Horse superficial digital flexor tendon fascicles from foetal life to two years

Collagen-rich fascicles were laser-captured from frozen sections of the equine superficial digital flexor tendon, an energy-storing tendon, at five stages: mid-to-late gestation foetuses, newborns that had not yet borne weight (full-term foetuses and non-weight-bearing foals), foals up to one month, foals of three to six months, and horses of one to two years. Comparing these stages shows how the main load-bearing compartment of the tendon changes as the animal is born and starts to load its limbs. Protein levels were estimated from spectral counts after normalising for the area captured and the volume loaded.

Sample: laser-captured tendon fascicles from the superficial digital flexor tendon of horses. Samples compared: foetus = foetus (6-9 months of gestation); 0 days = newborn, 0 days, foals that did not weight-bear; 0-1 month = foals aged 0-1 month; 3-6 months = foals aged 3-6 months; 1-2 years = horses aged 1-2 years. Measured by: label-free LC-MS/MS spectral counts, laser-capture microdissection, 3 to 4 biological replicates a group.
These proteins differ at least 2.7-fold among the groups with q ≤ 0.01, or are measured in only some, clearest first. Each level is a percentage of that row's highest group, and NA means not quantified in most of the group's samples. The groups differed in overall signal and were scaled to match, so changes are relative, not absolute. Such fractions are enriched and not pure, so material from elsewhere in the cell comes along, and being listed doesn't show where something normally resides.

COMP Cartilage oligomeric matrix protein | foetus = 1, 0 days = 27, 0-1 month = 14, 3-6 months = 22, 1-2 years = 100
CILP2 Cartilage intermediate layer protein 2 | foetus = 6, 0 days = 3, 0-1 month = NA, 3-6 months = 32, 1-2 years = 100
COL14A1 Collagen alpha-1(XIV) chain | foetus = 98, 0 days = 95, 0-1 month = 100, 3-6 months = 50, 1-2 years = 3
PRELP Proline and arginine rich end leucine rich repeat protein | foetus = 8, 0 days = 68, 0-1 month = 58, 3-6 months = 70, 1-2 years = 100
FN1 Fibronectin | foetus = NA, 0 days = 13, 0-1 month = 3, 3-6 months = 13, 1-2 years = 100
THBS4 Thrombospondin-4 | foetus = 11, 0 days = 11, 0-1 month = NA, 3-6 months = 21, 1-2 years = 100

The proteins that vary most, cartilage oligomeric matrix protein, CILP2, thrombospondin-4, fibronectin and PRELP, reach their highest level at one to two years, consistent with a matrix that matures under load. Collagen XIV, a FACIT collagen linked to early fibril assembly, follows the opposite course: it is high up to one month and falls to a trace by one to two years. The foetal fascicle samples yielded many more proteins than later ages, probably reflecting a more cellular foetal tissue.